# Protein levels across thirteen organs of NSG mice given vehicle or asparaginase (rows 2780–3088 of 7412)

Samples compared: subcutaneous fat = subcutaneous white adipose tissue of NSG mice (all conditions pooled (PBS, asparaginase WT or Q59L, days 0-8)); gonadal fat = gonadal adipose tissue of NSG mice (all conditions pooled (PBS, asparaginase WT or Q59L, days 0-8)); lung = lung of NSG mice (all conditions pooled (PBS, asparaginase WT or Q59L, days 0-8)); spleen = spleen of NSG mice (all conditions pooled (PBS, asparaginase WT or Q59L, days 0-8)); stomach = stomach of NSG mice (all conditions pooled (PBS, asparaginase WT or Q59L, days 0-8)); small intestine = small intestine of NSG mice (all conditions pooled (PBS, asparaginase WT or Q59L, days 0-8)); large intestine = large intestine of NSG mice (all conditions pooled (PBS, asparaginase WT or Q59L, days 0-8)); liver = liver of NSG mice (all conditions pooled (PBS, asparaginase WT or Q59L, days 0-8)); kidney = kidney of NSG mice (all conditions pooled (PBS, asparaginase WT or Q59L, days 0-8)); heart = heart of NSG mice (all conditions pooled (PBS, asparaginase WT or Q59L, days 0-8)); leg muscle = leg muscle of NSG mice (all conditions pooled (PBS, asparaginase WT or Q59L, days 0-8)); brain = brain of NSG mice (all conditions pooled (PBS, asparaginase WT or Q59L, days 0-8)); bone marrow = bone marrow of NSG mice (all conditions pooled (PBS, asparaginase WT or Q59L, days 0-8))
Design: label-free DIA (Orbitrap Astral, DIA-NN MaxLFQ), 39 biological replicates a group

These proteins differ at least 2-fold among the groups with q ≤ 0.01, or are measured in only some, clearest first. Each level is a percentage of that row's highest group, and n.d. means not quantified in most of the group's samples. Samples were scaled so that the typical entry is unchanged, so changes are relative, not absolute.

gene name,subcutaneous fat,gonadal fat,lung,spleen,stomach,small intestine,large intestine,liver,kidney,heart,leg muscle,brain,bone marrow
Ddx60,17,n.d.,n.d.,21,18,100,34,n.d.,n.d.,n.d.,n.d.,n.d.,22
Kpnb1,50,59,100,93,70,32,62,22,24,18,17,82,87
Lancl1,27,28,26,19,26,25,25,23,17,49,59,100,18
Gnas,92,90,60,48,61,17,44,23,29,66,37,100,31
Mapk3,53,53,100,45,65,51,77,17,23,17,47,83,55
Hyi,52,51,28,31,17,24,23,87,100,45,34,25,27
Siglec1,100,30,20,63,18,20,21,22,n.d.,17,22,n.d.,100
Tollip,44,37,39,22,31,n.d.,26,17,28,75,54,100,23
Abhd6,33,33,21,30,54,100,49,37,17,18,n.d.,86,n.d.
Vcp,60,69,42,17,42,40,40,51,44,67,100,42,27
Cd248,100,59,17,n.d.,27,n.d.,n.d.,n.d.,n.d.,n.d.,n.d.,n.d.,n.d.
Ccdc43,23,21,17,17,18,34,26,50,38,35,100,30,19
Mrps11,39,43,17,27,53,62,63,65,75,100,57,46,34
Rap2c,60,60,74,57,39,60,27,22,17,29,38,100,48
Capza2,25,23,27,29,19,17,25,18,18,35,100,34,21
Mgl2,100,47,73,33,18,n.d.,17,n.d.,33,n.d.,n.d.,n.d.,43
Lman1,44,34,47,40,73,48,53,100,33,24,30,17,43
Lzic,45,43,25,18,17,37,25,34,34,100,54,19,21
Tnip1,25,24,20,23,20,26,22,25,17,58,100,20,29
Psmb5,30,60,25,27,58,17,66,52,46,95,100,79,38
Aldh3b1,62,100,42,28,63,n.d.,17,n.d.,n.d.,n.d.,n.d.,32,33
Mrps9,39,40,17,29,51,39,63,51,76,100,44,49,35
Q8WUR0,100,74,30,17,28,n.d.,17,67,42,44,28,48,46
C6,100,97,68,51,28,n.d.,21,90,59,88,92,17,66
Ppp1r3a,n.d.,n.d.,n.d.,n.d.,n.d.,n.d.,n.d.,n.d.,n.d.,17,100,n.d.,n.d.
Prps1,100,83,28,38,19,n.d.,19,29,n.d.,17,69,60,32
Dhx58,18,17,21,48,20,100,39,25,n.d.,n.d.,n.d.,n.d.,38
Ctnna2,n.d.,n.d.,n.d.,n.d.,19,29,17,n.d.,59,n.d.,n.d.,100,n.d.
Mpst,42,47,24,24,32,17,60,100,94,59,95,39,24
Anks4b,n.d.,n.d.,n.d.,n.d.,n.d.,100,53,17,96,n.d.,n.d.,n.d.,n.d.
Kpna2,n.d.,n.d.,17,88,22,n.d.,24,n.d.,n.d.,n.d.,n.d.,n.d.,100
Eef2,37,36,28,88,75,17,56,42,32,45,67,30,100
Bola1,50,53,19,17,29,17,37,100,50,89,96,34,27
Sp100,79,49,50,67,35,54,40,47,48,100,n.d.,17,79
Gbp7,60,55,99,100,32,94,31,28,25,n.d.,n.d.,17,79
Gfpt2,100,46,19,n.d.,26,n.d.,17,n.d.,n.d.,n.d.,n.d.,n.d.,n.d.
Specc1l,24,22,100,20,39,52,44,30,38,24,46,25,17
Agt,93,100,42,22,17,30,19,71,60,48,48,23,45
Mab21l4,n.d.,n.d.,100,n.d.,67,n.d.,17,n.d.,n.d.,n.d.,n.d.,n.d.,n.d.
Sqstm1,32,36,24,35,17,26,21,40,34,48,100,37,40
Pdia3,52,47,43,45,45,55,84,100,47,25,17,24,43
Bnip3,100,87,17,n.d.,25,n.d.,n.d.,26,38,73,66,43,n.d.
Clu,100,86,78,24,63,17,18,77,77,93,39,48,29
Dnaja1,53,67,42,46,53,39,53,100,62,17,17,72,50
Cfl1,56,53,56,99,48,17,48,55,36,23,34,92,100
Sun1,49,45,100,44,83,48,64,17,32,84,47,39,38
Optn,59,47,18,38,21,45,17,38,29,100,58,20,33
Impdh2,25,24,29,95,26,36,34,24,17,29,30,20,100
Mrpl39,36,34,17,25,36,43,51,38,68,100,44,33,22
Mast4,32,28,38,38,54,35,39,17,25,37,100,43,29
Cacna2d2,n.d.,n.d.,n.d.,n.d.,15,n.d.,n.d.,n.d.,n.d.,n.d.,n.d.,100,n.d.
Fmo4,n.d.,n.d.,100,n.d.,n.d.,88,17,37,58,n.d.,n.d.,n.d.,n.d.
Nfib,98,91,100,43,62,54,62,83,52,47,46,44,17
Dtd1,35,28,25,18,22,n.d.,23,41,50,43,38,100,17
Abhd11,26,29,25,18,17,n.d.,27,35,40,100,50,31,25
Agap2,n.d.,n.d.,n.d.,11,n.d.,n.d.,n.d.,n.d.,n.d.,n.d.,n.d.,100,15
Flt1,17,21,100,n.d.,n.d.,n.d.,n.d.,n.d.,26,n.d.,n.d.,18,n.d.
Fes,52,54,41,31,17,n.d.,21,n.d.,n.d.,n.d.,n.d.,n.d.,100
Myh7,n.d.,n.d.,n.d.,n.d.,n.d.,n.d.,n.d.,n.d.,n.d.,100,14,n.d.,n.d.
Slc25a23,18,18,18,n.d.,30,n.d.,17,46,17,n.d.,n.d.,100,n.d.
Emb,17,n.d.,100,24,23,n.d.,n.d.,n.d.,37,n.d.,n.d.,72,55
P33monox,20,18,18,n.d.,17,18,17,n.d.,100,30,44,40,n.d.
Slco2b1,n.d.,n.d.,n.d.,31,n.d.,25,16,100,n.d.,n.d.,n.d.,15,22
Tsr1,30,24,24,86,45,69,75,41,24,n.d.,n.d.,17,100
Galns,46,43,21,52,19,33,39,57,100,37,n.d.,17,64
Adprh,60,57,44,89,42,45,51,17,34,72,100,63,93
Nfs1,26,30,18,22,31,17,23,30,55,100,31,42,18
Shtn1,31,27,51,28,57,85,59,100,44,20,n.d.,27,17
Actr2,46,39,62,100,68,25,68,20,38,33,17,75,97
Fbxw5,n.d.,21,n.d.,n.d.,22,n.d.,21,n.d.,17,42,100,36,n.d.
Fhit,31,36,n.d.,n.d.,17,32,50,77,100,37,61,33,n.d.
Gcat,19,18,17,n.d.,35,48,24,100,50,23,18,28,n.d.
Hnf4a,n.d.,n.d.,n.d.,n.d.,17,100,46,59,44,n.d.,n.d.,n.d.,n.d.
Atpaf2,80,84,17,24,57,28,32,36,44,100,49,34,37
Plekho2,61,40,54,100,21,27,28,21,17,23,29,23,63
Znf574,n.d.,n.d.,100,23,n.d.,33,27,n.d.,18,22,n.d.,n.d.,10
Cpd,27,29,32,22,100,36,86,20,28,17,n.d.,36,20
Itih3,100,53,43,17,28,24,40,39,45,46,39,26,34
Gusb,73,76,39,92,31,29,49,100,86,21,36,17,81
Rps16,31,32,17,92,75,59,62,72,32,40,25,28,100
Slc16a1,56,59,24,56,27,37,53,26,27,100,17,40,48
Eif3k,65,68,67,89,78,41,55,76,52,27,17,50,100
Gucy1a2,17,21,35,42,n.d.,n.d.,n.d.,n.d.,26,n.d.,n.d.,100,n.d.
Rhoa,81,68,100,55,65,65,38,17,41,23,n.d.,73,65
Mrpl15,22,27,17,22,28,33,40,48,45,100,36,30,27
Arhgef6,41,35,56,66,28,n.d.,21,n.d.,17,25,23,37,100
Dlg1,28,29,37,23,42,26,43,48,53,39,34,100,17
Lrp1,100,89,75,69,33,38,35,81,17,18,19,72,31
Poglut3,77,64,100,59,47,n.d.,57,26,36,36,45,17,40
Sap18,18,17,19,39,21,100,30,n.d.,30,n.d.,n.d.,21,43
Vmp1,n.d.,23,38,17,41,100,27,28,24,n.d.,n.d.,44,n.d.
Cep170b,18,17,22,27,25,30,26,28,26,23,n.d.,100,25
Epm2aip1,26,24,30,27,24,20,23,19,17,26,n.d.,100,23
Sparc,100,79,71,22,24,24,23,21,28,32,38,34,17
Inhca,100,70,42,34,21,n.d.,18,47,45,65,54,17,46
Pgrmc2,86,100,36,17,37,28,21,23,20,22,22,32,19
Mypn,n.d.,n.d.,n.d.,n.d.,17,n.d.,n.d.,n.d.,n.d.,37,100,n.d.,n.d.
Ankrd13a,35,32,100,58,42,58,39,17,25,18,n.d.,30,75
Psap,61,57,29,42,37,17,36,37,62,49,100,45,60
Actr3b,n.d.,n.d.,n.d.,n.d.,n.d.,n.d.,n.d.,n.d.,n.d.,26,17,100,n.d.
Fyb1,38,25,41,100,20,38,22,27,28,43,n.d.,17,72
Stx16,46,43,18,23,26,n.d.,19,20,29,17,n.d.,100,20
Prkaa2,n.d.,n.d.,19,n.d.,37,35,49,41,41,54,100,42,17
Plpbp,31,36,21,27,28,29,25,36,78,100,47,42,17
Coro7,41,37,37,67,20,41,29,40,39,17,24,42,100
Cma1,100,24,n.d.,17,27,n.d.,n.d.,n.d.,n.d.,n.d.,26,n.d.,n.d.
Coro6,n.d.,n.d.,n.d.,n.d.,n.d.,n.d.,n.d.,n.d.,n.d.,100,93,17,n.d.
Cox20,n.d.,18,n.d.,20,43,n.d.,33,17,27,100,n.d.,20,n.d.
Ptprg,41,43,62,18,27,18,35,100,25,30,n.d.,44,n.d.
Far1,20,25,30,38,100,n.d.,25,n.d.,34,n.d.,n.d.,18,52
Eif3c,34,36,44,82,62,46,45,46,34,18,19,31,100
Dnajc13,44,38,50,78,42,49,41,23,80,18,47,43,100
Map3k20,42,40,77,47,100,51,72,38,18,89,87,18,39
Tigar,n.d.,n.d.,18,n.d.,29,n.d.,19,n.d.,n.d.,34,100,24,26
Plcl1,n.d.,18,21,27,36,n.d.,25,n.d.,31,n.d.,59,100,n.d.
Stx7,50,46,100,37,37,31,38,18,88,31,19,47,38
Gbp5,66,69,75,100,26,48,22,n.d.,n.d.,n.d.,n.d.,18,33
Npepl1,84,78,50,19,41,43,44,59,86,100,98,18,18
Rab5a,54,47,59,40,55,18,40,19,38,25,20,100,35
Rnaset2a/Rnaset2b,32,34,34,63,39,n.d.,47,100,90,45,46,18,72
Rps6ka3,82,100,92,59,95,61,92,18,32,21,42,23,72
C9,93,80,100,38,28,n.d.,22,46,37,43,37,18,49
Cant1,34,37,24,38,54,27,100,40,26,n.d.,n.d.,18,33
Tpm3-rs7,40,32,78,30,54,44,53,63,100,18,21,38,38
Rbp4,71,71,29,21,n.d.,n.d.,18,61,78,90,100,19,31
Qsox1,100,82,56,38,40,19,25,34,44,29,n.d.,18,65
Gnpat,80,100,30,19,26,30,18,28,62,58,73,26,22
Fabp7,n.d.,n.d.,n.d.,18,n.d.,n.d.,n.d.,29,39,n.d.,n.d.,100,n.d.
Eng,29,27,100,58,20,n.d.,18,22,31,50,n.d.,n.d.,30
Celf2,52,52,38,58,18,n.d.,18,n.d.,n.d.,40,38,100,68
Gns,55,53,47,55,26,21,35,63,100,28,30,18,50
Mras,22,18,27,23,24,n.d.,n.d.,n.d.,n.d.,n.d.,n.d.,100,n.d.
Tmem11,37,32,30,43,51,n.d.,38,24,18,66,74,100,34
Slc35d1,n.d.,n.d.,n.d.,n.d.,22,n.d.,32,100,41,n.d.,n.d.,18,n.d.
Acbd3,46,42,51,24,60,63,100,44,57,28,18,34,26
Rpl30,20,22,29,79,40,19,39,48,42,31,18,20,100
Fnbp1,50,40,53,75,72,39,65,19,40,34,18,100,57
Dhrsx,29,30,23,22,23,100,19,44,28,18,n.d.,n.d.,21
Galnt3,n.d.,n.d.,18,30,70,27,100,n.d.,40,n.d.,n.d.,n.d.,20
Sdc3,n.d.,n.d.,34,n.d.,n.d.,n.d.,16,n.d.,n.d.,n.d.,n.d.,100,n.d.
Eif3e,40,41,56,89,67,19,51,40,32,19,18,40,100
Cpm,n.d.,n.d.,53,n.d.,n.d.,n.d.,18,n.d.,85,23,n.d.,100,n.d.
Map2k7,18,19,29,25,36,23,23,n.d.,23,n.d.,29,100,29
Gbp9,47,46,100,72,27,49,20,36,28,27,n.d.,18,23
Agrn,28,45,94,34,53,57,48,28,100,94,44,64,18
Arhgap32,27,18,20,38,32,35,23,25,41,n.d.,n.d.,100,90
Serpina3g,31,18,71,100,n.d.,n.d.,n.d.,29,n.d.,n.d.,n.d.,n.d.,99
Ndel1,26,19,24,18,28,35,32,28,64,46,43,100,19
Nolc1,32,37,22,25,33,78,39,100,39,18,18,23,29
Mmp8,n.d.,n.d.,21,18,n.d.,n.d.,n.d.,n.d.,n.d.,n.d.,n.d.,n.d.,100
Srsf6,41,42,34,69,50,98,65,100,70,31,18,31,85
Kdsr,85,100,46,20,47,34,24,22,24,n.d.,n.d.,36,18
Casz1,n.d.,n.d.,21,n.d.,36,100,24,n.d.,n.d.,18,n.d.,n.d.,n.d.
Mfsd10,43,43,100,66,64,37,51,n.d.,21,n.d.,n.d.,18,88
Homer3,38,33,100,45,20,n.d.,18,20,34,43,n.d.,65,22
Nudt10/Nudt11,n.d.,n.d.,n.d.,n.d.,n.d.,n.d.,18,n.d.,19,n.d.,n.d.,100,n.d.
Shroom2,n.d.,18,33,19,30,34,28,45,38,21,n.d.,100,n.d.
Mrpl4,30,31,18,30,34,72,54,53,66,100,51,33,36
LRWD1,n.d.,n.d.,26,63,n.d.,n.d.,42,n.d.,n.d.,n.d.,n.d.,18,100
Mtm1,23,24,29,28,26,46,48,22,26,72,100,18,26
Ppil1,42,40,51,38,52,100,72,18,51,71,43,47,45
Lrrc25,74,42,17,100,35,35,35,37,n.d.,n.d.,n.d.,n.d.,44
Vwa8,38,47,20,18,42,38,43,68,92,100,40,28,18
Arpc3,35,32,46,99,38,32,52,18,25,28,26,71,100
Rpl7a,25,30,21,90,46,18,45,61,29,31,18,22,100
Rex1bd,51,57,18,32,37,32,27,100,38,32,44,21,48
Edf1,30,38,33,47,18,18,26,100,45,31,79,21,48
Fuca2,n.d.,18,20,25,32,48,100,n.d.,52,49,n.d.,18,32
Ube2i,25,27,48,76,34,100,49,18,21,20,28,36,67
C1qa,100,65,18,49,22,31,22,49,n.d.,32,n.d.,45,26
Pura,46,44,21,46,30,n.d.,23,31,18,70,56,100,25
Spr,30,33,39,25,37,44,39,72,66,100,88,35,18
Hnrnpf,49,48,50,97,55,53,92,51,81,29,21,18,100
Mlxip,n.d.,n.d.,100,n.d.,22,n.d.,18,n.d.,n.d.,n.d.,n.d.,n.d.,n.d.
Trim3,21,18,42,32,27,31,22,20,24,25,n.d.,100,n.d.
Rpl22,29,30,34,68,47,n.d.,49,100,27,32,18,22,88
Gprin3,30,35,29,18,23,58,26,100,25,n.d.,n.d.,85,n.d.
Spcs1,45,42,68,59,100,18,54,29,25,n.d.,n.d.,18,33
M6pr,100,94,73,88,55,50,38,58,39,18,n.d.,36,93
Sult2b1,n.d.,n.d.,n.d.,n.d.,24,100,18,n.d.,n.d.,n.d.,n.d.,n.d.,n.d.
Dffa,34,27,26,19,26,37,28,38,37,65,100,28,18
Trim30a,35,28,29,53,18,100,29,n.d.,n.d.,n.d.,n.d.,n.d.,36
Larp4,30,34,20,37,51,76,47,100,74,28,45,18,28
Mrpl37,35,35,18,36,35,54,53,46,63,100,46,37,35
Vars1,33,38,42,75,54,41,41,38,22,18,28,50,100
Rab1a,100,95,94,59,99,34,73,27,60,56,18,76,52
Rab14,69,65,94,56,71,45,55,31,49,35,18,100,45
Arpc4,42,38,50,94,63,50,63,32,39,34,18,83,100
Fis1,40,45,39,18,45,27,35,34,100,100,56,63,21
Arfgap3,35,35,37,21,55,73,100,45,56,21,n.d.,32,18
Axl,24,18,27,100,29,28,26,n.d.,n.d.,n.d.,n.d.,22,36
Mrpl43,35,34,n.d.,18,42,n.d.,47,44,43,100,40,30,20
C8g,100,96,63,35,24,n.d.,18,82,43,68,53,n.d.,37
Sgsm1,n.d.,n.d.,n.d.,n.d.,18,n.d.,18,n.d.,n.d.,n.d.,n.d.,100,n.d.
Vps45,46,48,41,36,36,24,30,23,31,18,21,100,34
Sars2,35,34,18,38,40,100,48,54,57,100,69,62,40
Soat1,24,26,100,55,50,50,55,n.d.,24,n.d.,n.d.,18,75
Wfs1,23,18,42,32,50,30,29,23,24,42,48,100,n.d.
Derl1,74,100,34,75,47,n.d.,24,61,38,18,40,31,74
Ran,56,62,74,76,56,18,86,42,42,83,74,87,100
Gdpd1,n.d.,n.d.,48,18,33,100,57,n.d.,n.d.,31,n.d.,65,n.d.
Pla2g4a,32,39,50,100,84,64,74,n.d.,22,n.d.,n.d.,18,76
G3bp1,27,29,26,63,33,100,56,70,81,48,42,18,79
Plcl2,18,26,25,49,n.d.,33,23,n.d.,n.d.,n.d.,35,100,54
Eml2,37,43,52,52,67,34,70,18,34,100,63,37,55
Znf512,47,41,49,26,38,77,33,36,37,100,47,69,18
Arhgap4,n.d.,n.d.,18,46,n.d.,n.d.,n.d.,n.d.,n.d.,n.d.,n.d.,n.d.,100
Sult1e1,72,100,n.d.,n.d.,n.d.,n.d.,n.d.,n.d.,n.d.,n.d.,n.d.,18,n.d.
Dagla,31,34,31,18,22,n.d.,26,n.d.,n.d.,n.d.,n.d.,100,n.d.
Fnta,40,43,30,31,33,29,33,18,25,49,100,32,28
Clip2,27,23,25,23,23,64,35,18,41,20,26,100,20
Cops8,55,53,47,n.d.,52,n.d.,64,31,54,74,100,98,18
Pacs2,44,42,46,46,25,40,25,18,36,26,34,100,43
Psmb8,100,71,97,67,28,85,49,71,19,36,33,18,67
Myl12b,51,67,91,18,48,33,100,84,88,38,32,34,29
Sgpp1,18,18,37,66,100,40,22,29,62,n.d.,n.d.,24,66
Naaa,92,92,49,100,31,30,29,24,20,18,n.d.,30,45
Lipt2,33,41,18,29,n.d.,n.d.,26,n.d.,40,100,n.d.,33,n.d.
Tsfm,33,38,18,47,37,51,36,26,58,100,n.d.,33,35
Dip2b,26,24,38,36,41,40,34,30,18,52,n.d.,100,38
Fcgr4,n.d.,n.d.,18,100,n.d.,n.d.,n.d.,n.d.,n.d.,n.d.,n.d.,n.d.,42
Akt1s1,62,65,29,18,34,43,48,61,72,49,100,38,n.d.
Gm14399,n.d.,n.d.,n.d.,62,17,n.d.,27,n.d.,n.d.,n.d.,n.d.,n.d.,100
Kif13b,54,62,62,44,100,63,65,91,33,18,45,19,36
Gria1,n.d.,n.d.,8,n.d.,n.d.,n.d.,n.d.,n.d.,n.d.,n.d.,n.d.,100,n.d.
Lnpk,29,31,45,23,30,29,26,23,18,31,53,100,30
Nhsl3,n.d.,21,30,18,60,97,100,85,75,n.d.,n.d.,25,n.d.
Mrc2,61,38,100,75,42,n.d.,37,n.d.,49,37,n.d.,18,31
Abitram,38,33,18,100,32,29,28,43,n.d.,n.d.,n.d.,n.d.,n.d.
Gspt2,n.d.,n.d.,n.d.,n.d.,n.d.,n.d.,13,n.d.,n.d.,n.d.,n.d.,100,n.d.
Rpl32,22,29,31,99,41,n.d.,47,45,31,35,18,19,100
Prcp,29,27,28,100,22,n.d.,39,32,34,n.d.,n.d.,18,92
Hsph1,23,18,18,46,38,31,40,35,45,26,26,100,34
Gys2,26,16,n.d.,n.d.,n.d.,n.d.,n.d.,100,n.d.,n.d.,n.d.,n.d.,n.d.
Nacad,54,100,n.d.,18,19,n.d.,25,n.d.,n.d.,n.d.,n.d.,55,n.d.
Tm7sf3,n.d.,n.d.,30,75,n.d.,n.d.,21,18,37,n.d.,n.d.,20,100
Mrps26,41,42,21,20,44,27,46,56,67,100,51,30,18
Cdc42bpa,39,42,72,46,46,18,45,34,29,n.d.,n.d.,100,26
Tcirg1,33,25,75,64,42,n.d.,32,47,23,n.d.,n.d.,18,100
Mindy1,72,100,76,72,71,53,58,89,84,18,34,53,53
Tmub1,n.d.,23,32,22,36,n.d.,44,18,n.d.,n.d.,n.d.,100,27
Srfbp1,78,100,28,18,29,65,27,n.d.,20,n.d.,n.d.,20,20
Sbf1,20,19,32,32,24,18,19,21,23,45,38,100,31
Inpp1,53,46,41,42,37,40,55,39,33,41,18,100,51
Micall2,29,25,18,100,51,56,45,50,31,n.d.,n.d.,22,64
Wbp2,19,19,21,28,31,n.d.,21,27,39,50,30,100,39
Eef1d,62,64,32,62,58,19,56,100,60,64,79,23,88
Sec61g,37,29,28,100,41,n.d.,33,67,22,n.d.,n.d.,19,38
Lmod2,n.d.,n.d.,n.d.,n.d.,n.d.,n.d.,n.d.,n.d.,n.d.,100,14,n.d.,n.d.
Trpv4,19,19,n.d.,n.d.,n.d.,n.d.,n.d.,n.d.,100,n.d.,n.d.,n.d.,n.d.
Trim16,29,28,100,n.d.,57,42,64,n.d.,n.d.,23,46,n.d.,19
Uqcc2,25,19,28,22,37,65,35,41,50,100,56,43,n.d.
Hsdl1,26,20,35,37,46,n.d.,29,19,20,45,47,100,33
Zhx3,41,45,41,19,22,56,23,100,70,n.d.,n.d.,26,n.d.
Pgs1,23,27,63,28,30,29,26,19,26,34,19,100,32
Nars1,25,27,34,60,47,100,48,23,31,19,44,54,75
Nt5c,47,47,74,51,50,63,100,44,45,19,29,83,61
Ctps2,70,100,62,46,39,28,52,24,48,19,27,47,56
Agfg2,45,61,48,83,23,19,28,56,52,28,n.d.,100,58
Glrx,39,37,35,19,60,41,51,82,55,89,100,32,36
Copz2,78,82,81,23,91,n.d.,100,32,53,n.d.,n.d.,19,30
Plxdc2,69,73,98,20,36,n.d.,19,n.d.,39,100,59,36,25
Cluh,76,85,19,47,58,54,56,100,77,55,34,36,49
Ppp1r1b,n.d.,n.d.,n.d.,n.d.,19,75,100,n.d.,25,n.d.,n.d.,68,n.d.
Mtch2,51,58,40,19,55,40,48,61,27,100,50,75,19
Prkaca,68,67,43,43,33,23,27,19,19,47,54,100,46
Acbd4,87,100,21,n.d.,19,36,n.d.,n.d.,44,n.d.,n.d.,n.d.,n.d.
Acot12,n.d.,n.d.,n.d.,n.d.,n.d.,19,n.d.,58,100,n.d.,n.d.,n.d.,n.d.
Sema4b,22,21,19,59,37,100,69,25,33,26,n.d.,38,36
Dctn6,53,49,64,24,33,n.d.,61,19,43,54,44,100,25
Copa,45,44,70,73,100,67,97,63,51,19,20,37,75
Vamp7,38,32,83,55,62,30,37,38,34,19,29,100,55
Epn3,n.d.,n.d.,49,n.d.,100,n.d.,36,n.d.,68,42,n.d.,19,n.d.
Gch1,n.d.,n.d.,22,100,25,38,22,54,n.d.,n.d.,n.d.,19,96
Ampd2,28,21,23,42,27,35,27,30,19,20,n.d.,100,67
Mfge8,50,48,100,67,49,n.d.,19,n.d.,61,64,n.d.,34,59
Necab1,100,76,24,20,19,19,n.d.,34,39,32,n.d.,20,38
Plin3,25,28,30,19,34,77,23,29,27,100,26,21,19
Cdk14,19,24,62,37,n.d.,n.d.,n.d.,n.d.,n.d.,n.d.,n.d.,100,n.d.
Pitpnc1,35,37,31,23,55,n.d.,59,59,100,25,n.d.,77,19
Pla2g7,44,44,42,30,29,n.d.,n.d.,29,29,19,45,100,39
P4htm,n.d.,n.d.,19,n.d.,28,n.d.,n.d.,n.d.,n.d.,100,28,21,n.d.
Map2k6,35,29,47,48,49,36,60,19,34,25,99,100,31
Sirt1,32,27,31,100,28,75,40,27,25,n.d.,n.d.,19,99
Hid1,18,19,31,n.d.,70,62,100,n.d.,n.d.,n.d.,n.d.,47,25
Tmem165,34,33,100,46,94,45,91,n.d.,21,n.d.,n.d.,19,63
Acot11,n.d.,n.d.,41,24,57,59,66,n.d.,50,27,n.d.,100,19
Gatd1,69,57,48,24,54,29,47,40,85,19,22,100,25
Chl1,30,20,n.d.,19,45,40,63,n.d.,n.d.,29,n.d.,100,n.d.
Clcn3,22,19,42,42,52,n.d.,36,21,44,n.d.,n.d.,100,22
Mospd2,37,38,100,51,29,26,24,29,21,n.d.,n.d.,19,38
Eif3a,32,33,41,87,55,40,44,36,38,19,23,34,100
Myo5b,n.d.,n.d.,68,n.d.,59,100,59,25,65,n.d.,n.d.,19,n.d.
Tsc22d3,66,100,n.d.,19,30,20,n.d.,34,20,47,75,89,21
Ccdc90b,55,49,34,19,40,24,34,22,60,100,n.d.,22,21
Kctd12,97,64,51,84,29,30,39,24,34,19,22,82,100
Rpl13a,21,22,34,90,78,43,56,76,32,30,20,19,100
Kel,28,27,49,46,n.d.,n.d.,n.d.,n.d.,19,100,n.d.,68,61
Hip1,48,39,100,72,26,22,20,19,21,36,31,37,33
Gabarapl2,21,23,26,56,42,57,38,19,37,44,27,100,45
Rab2a,47,46,56,22,50,26,57,21,30,23,19,100,23
Pspc1,42,40,41,30,37,45,39,45,42,35,19,100,36
Alg2,29,39,33,28,20,n.d.,22,20,19,29,25,100,25
Rab11fip1,19,24,78,32,67,100,62,33,42,n.d.,n.d.,32,34
Tcp11l2,30,29,49,81,30,n.d.,19,n.d.,n.d.,73,n.d.,36,100
Gpsm1,n.d.,n.d.,19,22,n.d.,n.d.,n.d.,n.d.,n.d.,100,n.d.,68,n.d.
Ifngr1,100,37,36,26,23,19,17,n.d.,n.d.,n.d.,n.d.,n.d.,n.d.
Uba2,41,37,47,100,48,71,56,36,34,19,28,53,93
Tor1aip2,53,56,43,35,40,100,55,83,34,25,n.d.,19,33